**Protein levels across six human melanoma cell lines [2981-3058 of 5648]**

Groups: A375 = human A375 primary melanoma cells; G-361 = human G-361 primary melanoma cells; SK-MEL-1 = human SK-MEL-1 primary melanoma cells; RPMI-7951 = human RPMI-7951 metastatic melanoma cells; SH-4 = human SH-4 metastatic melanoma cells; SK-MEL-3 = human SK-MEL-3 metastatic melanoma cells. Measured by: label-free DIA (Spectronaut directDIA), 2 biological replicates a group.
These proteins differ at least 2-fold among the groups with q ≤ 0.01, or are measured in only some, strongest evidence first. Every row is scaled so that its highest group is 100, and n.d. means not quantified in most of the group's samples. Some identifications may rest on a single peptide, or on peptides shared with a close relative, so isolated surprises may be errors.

{"gene": "NIPA2", "protein": "Magnesium transporter NIPA2", "A375": 24, "G-361": 72, "SK-MEL-1": 100, "RPMI-7951": 62, "SH-4": 48, "SK-MEL-3": 69}
{"gene": "ZNRF1", "protein": "E3 ubiquitin-protein ligase ZNRF1", "A375": 33, "G-361": 26, "SK-MEL-1": 100, "RPMI-7951": 25, "SH-4": 35, "SK-MEL-3": "n.d."}
{"gene": "TMEM192", "protein": "Transmembrane protein 192", "A375": 43, "G-361": 43, "SK-MEL-1": 74, "RPMI-7951": 23, "SH-4": 48, "SK-MEL-3": 100}
{"gene": "SLC25A12", "protein": "Electrogenic aspartate/glutamate antiporter SLC25A12, mitochondrial", "A375": 21, "G-361": 61, "SK-MEL-1": 68, "RPMI-7951": 100, "SH-4": 51, "SK-MEL-3": 66}
{"gene": "HNRNPDL", "protein": "Heterogeneous nuclear ribonucleoprotein D-like", "A375": 87, "G-361": 72, "SK-MEL-1": 80, "RPMI-7951": 100, "SH-4": 65, "SK-MEL-3": 37}
{"gene": "MCRIP2", "protein": "MAPK regulated corepressor interacting protein 2", "A375": 52, "G-361": 100, "SK-MEL-1": 59, "RPMI-7951": 19, "SH-4": 86, "SK-MEL-3": 51}
{"gene": "SOX6", "protein": "Transcription factor SOX-6", "A375": "n.d.", "G-361": 100, "SK-MEL-1": 34, "RPMI-7951": 22, "SH-4": 86, "SK-MEL-3": 63}
{"gene": "XRCC4", "protein": "DNA repair protein XRCC4", "A375": 70, "G-361": 72, "SK-MEL-1": 100, "RPMI-7951": 63, "SH-4": 80, "SK-MEL-3": 32}
{"gene": "TRMT44", "protein": "Probable tRNA (uracil-O(2)-)-methyltransferase", "A375": 41, "G-361": 18, "SK-MEL-1": 100, "RPMI-7951": 21, "SH-4": 19, "SK-MEL-3": 19}
{"gene": "GEMIN6", "protein": "Gem-associated protein 6", "A375": 100, "G-361": 31, "SK-MEL-1": 46, "RPMI-7951": 49, "SH-4": 52, "SK-MEL-3": 38}
{"gene": "ARFGAP3", "protein": "ADP-ribosylation factor GTPase-activating protein 3", "A375": 46, "G-361": 69, "SK-MEL-1": 100, "RPMI-7951": 67, "SH-4": 47, "SK-MEL-3": 30}
{"gene": "GIPC1", "protein": "PDZ domain-containing protein GIPC1", "A375": 34, "G-361": 100, "SK-MEL-1": 71, "RPMI-7951": 40, "SH-4": 75, "SK-MEL-3": 60}
{"gene": "SH3BGRL3", "protein": "SH3 domain-binding glutamic acid-rich-like protein 3", "A375": 100, "G-361": 67, "SK-MEL-1": 32, "RPMI-7951": 75, "SH-4": 28, "SK-MEL-3": 63}
{"gene": "PTP4A1", "protein": "Protein tyrosine phosphatase type IVA 1", "A375": 37, "G-361": 48, "SK-MEL-1": 87, "RPMI-7951": 47, "SH-4": 79, "SK-MEL-3": 100}
{"gene": "NFYC", "protein": "Nuclear transcription factor Y subunit gamma", "A375": 100, "G-361": 47, "SK-MEL-1": 41, "RPMI-7951": 94, "SH-4": 45, "SK-MEL-3": 35}
{"gene": "PRDX4", "protein": "Peroxiredoxin-4", "A375": 43, "G-361": 32, "SK-MEL-1": 45, "RPMI-7951": 100, "SH-4": 86, "SK-MEL-3": 80}
{"gene": "SLC46A1", "protein": "Proton-coupled folate transporter", "A375": 21, "G-361": 41, "SK-MEL-1": 35, "RPMI-7951": 22, "SH-4": 46, "SK-MEL-3": 100}
{"gene": "QTRT2", "protein": "Queuine tRNA-ribosyltransferase accessory subunit 2", "A375": 100, "G-361": 50, "SK-MEL-1": 35, "RPMI-7951": 59, "SH-4": 73, "SK-MEL-3": 74}
{"gene": "DNAJC5", "protein": "DnaJ homolog subfamily C member 5", "A375": 26, "G-361": 36, "SK-MEL-1": 79, "RPMI-7951": 47, "SH-4": 41, "SK-MEL-3": 100}
{"gene": "SMC2", "protein": "Structural maintenance of chromosomes protein 2", "A375": 64, "G-361": 70, "SK-MEL-1": 70, "RPMI-7951": 100, "SH-4": 76, "SK-MEL-3": 35}
{"gene": "CD58", "protein": "Lymphocyte function-associated antigen 3", "A375": 73, "G-361": 41, "SK-MEL-1": 30, "RPMI-7951": 100, "SH-4": 36, "SK-MEL-3": 36}
{"gene": "VRK2", "protein": "Serine/threonine-protein kinase VRK2", "A375": 28, "G-361": 100, "SK-MEL-1": 74, "RPMI-7951": 92, "SH-4": 70, "SK-MEL-3": 47}
{"gene": "CCDC43", "protein": "Coiled-coil domain-containing protein 43", "A375": 57, "G-361": 73, "SK-MEL-1": 75, "RPMI-7951": 35, "SH-4": 72, "SK-MEL-3": 100}
{"gene": "EMP3", "protein": "Epithelial membrane protein 3", "A375": 33, "G-361": 33, "SK-MEL-1": 27, "RPMI-7951": 100, "SH-4": 84, "SK-MEL-3": 51}
{"gene": "ASL", "protein": "Argininosuccinate lyase", "A375": 36, "G-361": 100, "SK-MEL-1": 42, "RPMI-7951": 60, "SH-4": 74, "SK-MEL-3": 61}
{"gene": "RAPGEF6", "protein": "Rap guanine nucleotide exchange factor 6", "A375": 81, "G-361": 43, "SK-MEL-1": 97, "RPMI-7951": 36, "SH-4": 100, "SK-MEL-3": 56}
{"gene": "ITGA4", "protein": "Integrin alpha-4", "A375": 19, "G-361": 14, "SK-MEL-1": 45, "RPMI-7951": 100, "SH-4": 29, "SK-MEL-3": 28}
{"gene": "TRAPPC6A", "protein": "Trafficking protein particle complex subunit 6A", "A375": 37, "G-361": 96, "SK-MEL-1": 62, "RPMI-7951": 28, "SH-4": 100, "SK-MEL-3": 61}
{"gene": "MTMR9", "protein": "Myotubularin-related protein 9", "A375": 100, "G-361": 34, "SK-MEL-1": 73, "RPMI-7951": 98, "SH-4": 47, "SK-MEL-3": 82}
{"gene": "FAM210B", "protein": "Protein FAM210B, mitochondrial", "A375": 24, "G-361": 81, "SK-MEL-1": 100, "RPMI-7951": 23, "SH-4": 80, "SK-MEL-3": 76}
{"gene": "RRP12", "protein": "RRP12-like protein", "A375": 100, "G-361": 61, "SK-MEL-1": 31, "RPMI-7951": 39, "SH-4": 43, "SK-MEL-3": 36}
{"gene": "HIKESHI", "protein": "Protein Hikeshi", "A375": 100, "G-361": 37, "SK-MEL-1": 61, "RPMI-7951": 64, "SH-4": 54, "SK-MEL-3": 56}
{"gene": "CYTH1", "protein": "Cytohesin-1", "A375": 64, "G-361": 100, "SK-MEL-1": 96, "RPMI-7951": 29, "SH-4": 72, "SK-MEL-3": 45}
{"gene": "GALK2", "protein": "N-acetylgalactosamine kinase", "A375": 95, "G-361": 100, "SK-MEL-1": 65, "RPMI-7951": 71, "SH-4": 43, "SK-MEL-3": 34}
{"gene": "PPAN", "protein": "Suppressor of SWI4 1 homolog", "A375": 83, "G-361": 100, "SK-MEL-1": 45, "RPMI-7951": 37, "SH-4": 43, "SK-MEL-3": 59}
{"gene": "MFSD14B", "protein": "Hippocampus abundant transcript-like protein 1", "A375": "n.d.", "G-361": 100, "SK-MEL-1": 16, "RPMI-7951": 20, "SH-4": 51, "SK-MEL-3": 61}
{"gene": "GATB", "protein": "Glutamyl-tRNA(Gln) amidotransferase subunit B, mitochondrial", "A375": 30, "G-361": 68, "SK-MEL-1": 73, "RPMI-7951": 77, "SH-4": 69, "SK-MEL-3": 100}
{"gene": "PPT1", "protein": "Palmitoyl-protein thioesterase 1", "A375": 55, "G-361": 36, "SK-MEL-1": 32, "RPMI-7951": 64, "SH-4": 46, "SK-MEL-3": 100}
{"gene": "REPS1", "protein": "RalBP1-associated Eps domain-containing protein 1", "A375": 65, "G-361": 100, "SK-MEL-1": 55, "RPMI-7951": 57, "SH-4": 41, "SK-MEL-3": 35}
{"gene": "ATP8A1", "protein": "Phospholipid-transporting ATPase IA", "A375": 30, "G-361": 68, "SK-MEL-1": 100, "RPMI-7951": "n.d.", "SH-4": 15, "SK-MEL-3": 15}
{"gene": "AGAP1", "protein": "Arf-GAP with GTPase, ANK repeat and PH domain-containing protein 1", "A375": 62, "G-361": 100, "SK-MEL-1": 91, "RPMI-7951": 35, "SH-4": 84, "SK-MEL-3": 75}
{"gene": "SLC20A2", "protein": "Sodium-dependent phosphate transporter 2", "A375": 28, "G-361": 34, "SK-MEL-1": 54, "RPMI-7951": 49, "SH-4": 100, "SK-MEL-3": 26}
{"gene": "PRMT9", "protein": "Protein arginine N-methyltransferase 9", "A375": 100, "G-361": 46, "SK-MEL-1": 49, "RPMI-7951": 38, "SH-4": 30, "SK-MEL-3": 33}
{"gene": "AFAP1L1", "protein": "Actin filament-associated protein 1-like 1", "A375": 33, "G-361": 39, "SK-MEL-1": 19, "RPMI-7951": 46, "SH-4": 70, "SK-MEL-3": 100}
{"gene": "POLA2", "protein": "DNA polymerase alpha subunit B", "A375": 42, "G-361": 33, "SK-MEL-1": 72, "RPMI-7951": 67, "SH-4": 100, "SK-MEL-3": 43}
{"gene": "EML2", "protein": "Echinoderm microtubule-associated protein-like 2", "A375": 100, "G-361": 87, "SK-MEL-1": 36, "RPMI-7951": 45, "SH-4": 55, "SK-MEL-3": 36}
{"gene": "SH3BGRL", "protein": "Adapter SH3BGRL", "A375": 37, "G-361": 100, "SK-MEL-1": 90, "RPMI-7951": 45, "SH-4": 42, "SK-MEL-3": 43}
{"gene": "ERI1", "protein": "3'-5' exoribonuclease 1", "A375": 79, "G-361": 35, "SK-MEL-1": 100, "RPMI-7951": 95, "SH-4": 69, "SK-MEL-3": 68}
{"gene": "ORMDL2", "protein": "ORM1-like protein 2", "A375": 28, "G-361": 78, "SK-MEL-1": 75, "RPMI-7951": 84, "SH-4": 96, "SK-MEL-3": 100}
{"gene": "NME2P1", "protein": "Putative nucleoside diphosphate kinase", "A375": 41, "G-361": 77, "SK-MEL-1": 100, "RPMI-7951": 32, "SH-4": 78, "SK-MEL-3": 94}
{"gene": "ME2", "protein": "NAD-dependent malic enzyme, mitochondrial", "A375": 49, "G-361": 100, "SK-MEL-1": 59, "RPMI-7951": 37, "SH-4": 52, "SK-MEL-3": 53}
{"gene": "IFT80", "protein": "Intraflagellar transport protein 80 homolog", "A375": 100, "G-361": 66, "SK-MEL-1": 50, "RPMI-7951": 83, "SH-4": 76, "SK-MEL-3": 26}
{"gene": "OTUD6B", "protein": "Deubiquitinase OTUD6B", "A375": 74, "G-361": 57, "SK-MEL-1": 93, "RPMI-7951": 39, "SH-4": 100, "SK-MEL-3": 43}
{"gene": "DCK", "protein": "Deoxycytidine kinase", "A375": 52, "G-361": 35, "SK-MEL-1": 100, "RPMI-7951": 55, "SH-4": 62, "SK-MEL-3": 40}
{"gene": "SIPA1", "protein": "Signal-induced proliferation-associated protein 1", "A375": 30, "G-361": 31, "SK-MEL-1": 100, "RPMI-7951": 31, "SH-4": 53, "SK-MEL-3": 50}
{"gene": "ASCC3", "protein": "Activating signal cointegrator 1 complex subunit 3", "A375": 97, "G-361": 100, "SK-MEL-1": 98, "RPMI-7951": 79, "SH-4": 33, "SK-MEL-3": 43}
{"gene": "AGTRAP", "protein": "Type-1 angiotensin II receptor-associated protein", "A375": 27, "G-361": 63, "SK-MEL-1": 96, "RPMI-7951": 44, "SH-4": 59, "SK-MEL-3": 100}
{"gene": "UGP2", "protein": "UTP--glucose-1-phosphate uridylyltransferase", "A375": 63, "G-361": 50, "SK-MEL-1": 58, "RPMI-7951": 100, "SH-4": 81, "SK-MEL-3": 30}
{"gene": "DNAJB6", "protein": "DnaJ homolog subfamily B member 6", "A375": 47, "G-361": 48, "SK-MEL-1": 73, "RPMI-7951": 34, "SH-4": 40, "SK-MEL-3": 100}
{"gene": "MANF", "protein": "Mesencephalic astrocyte-derived neurotrophic factor", "A375": 71, "G-361": 50, "SK-MEL-1": 37, "RPMI-7951": 80, "SH-4": 100, "SK-MEL-3": 74}
{"gene": "TRIP12", "protein": "E3 ubiquitin-protein ligase TRIP12", "A375": 38, "G-361": 55, "SK-MEL-1": 86, "RPMI-7951": 100, "SH-4": 42, "SK-MEL-3": 64}
{"gene": "ENSA", "protein": "Alpha-endosulfine", "A375": 100, "G-361": 46, "SK-MEL-1": 66, "RPMI-7951": 35, "SH-4": 92, "SK-MEL-3": 49}
{"gene": "PNPLA2", "protein": "Patatin-like phospholipase domain-containing protein 2", "A375": 100, "G-361": 63, "SK-MEL-1": 70, "RPMI-7951": 29, "SH-4": 47, "SK-MEL-3": 34}
{"gene": "ANKRD52", "protein": "Serine/threonine-protein phosphatase 6 regulatory ankyrin repeat subunit C", "A375": 81, "G-361": 86, "SK-MEL-1": 30, "RPMI-7951": 52, "SH-4": 100, "SK-MEL-3": 64}
{"gene": "RBMXL1", "protein": "RNA binding motif protein, X-linked-like-1", "A375": 82, "G-361": 77, "SK-MEL-1": 42, "RPMI-7951": 54, "SH-4": 26, "SK-MEL-3": 100}
{"gene": "HLCS", "protein": "Biotin--protein ligase", "A375": 100, "G-361": 58, "SK-MEL-1": 52, "RPMI-7951": 45, "SH-4": 74, "SK-MEL-3": 29}
{"gene": "RBM5", "protein": "RNA-binding protein 5", "A375": 33, "G-361": 100, "SK-MEL-1": 69, "RPMI-7951": 82, "SH-4": 54, "SK-MEL-3": 89}
{"gene": "MESD", "protein": "LRP chaperone MESD", "A375": 36, "G-361": 59, "SK-MEL-1": 69, "RPMI-7951": 67, "SH-4": 69, "SK-MEL-3": 100}
{"gene": "DECR1", "protein": "2,4-dienoyl-CoA reductase [(3E)-enoyl-CoA-producing], mitochondrial", "A375": 38, "G-361": 46, "SK-MEL-1": 97, "RPMI-7951": 65, "SH-4": 100, "SK-MEL-3": 66}
{"gene": "SELENOK", "protein": "Selenoprotein K", "A375": 26, "G-361": 64, "SK-MEL-1": 49, "RPMI-7951": 70, "SH-4": 57, "SK-MEL-3": 100}
{"gene": "MCAT", "protein": "Malonyl-CoA-acyl carrier protein transacylase, mitochondrial", "A375": 46, "G-361": 57, "SK-MEL-1": 78, "RPMI-7951": 36, "SH-4": 100, "SK-MEL-3": 93}
{"gene": "CDC42SE2", "protein": "CDC42 small effector protein 2", "A375": 26, "G-361": 70, "SK-MEL-1": 98, "RPMI-7951": 31, "SH-4": 100, "SK-MEL-3": 78}
{"gene": "SMIM7", "protein": "Small integral membrane protein 7", "A375": 53, "G-361": 100, "SK-MEL-1": 58, "RPMI-7951": 65, "SH-4": 24, "SK-MEL-3": 60}
{"gene": "ANKRD16", "protein": "Ankyrin repeat domain-containing protein 16", "A375": 100, "G-361": 47, "SK-MEL-1": 71, "RPMI-7951": 50, "SH-4": 61, "SK-MEL-3": 22}
{"gene": "UFC1", "protein": "Ubiquitin-fold modifier-conjugating enzyme 1", "A375": 68, "G-361": 65, "SK-MEL-1": 97, "RPMI-7951": 37, "SH-4": 100, "SK-MEL-3": 48}
{"gene": "DIAPH2", "protein": "Protein diaphanous homolog 2", "A375": 58, "G-361": 79, "SK-MEL-1": 42, "RPMI-7951": 36, "SH-4": 100, "SK-MEL-3": 40}
{"gene": "ARFRP1", "protein": "ADP-ribosylation factor-related protein 1", "A375": 52, "G-361": 41, "SK-MEL-1": 58, "RPMI-7951": 70, "SH-4": 29, "SK-MEL-3": 100}
{"gene": "ITGA5", "protein": "Integrin alpha-5", "A375": 61, "G-361": 26, "SK-MEL-1": 66, "RPMI-7951": 100, "SH-4": 18, "SK-MEL-3": 80}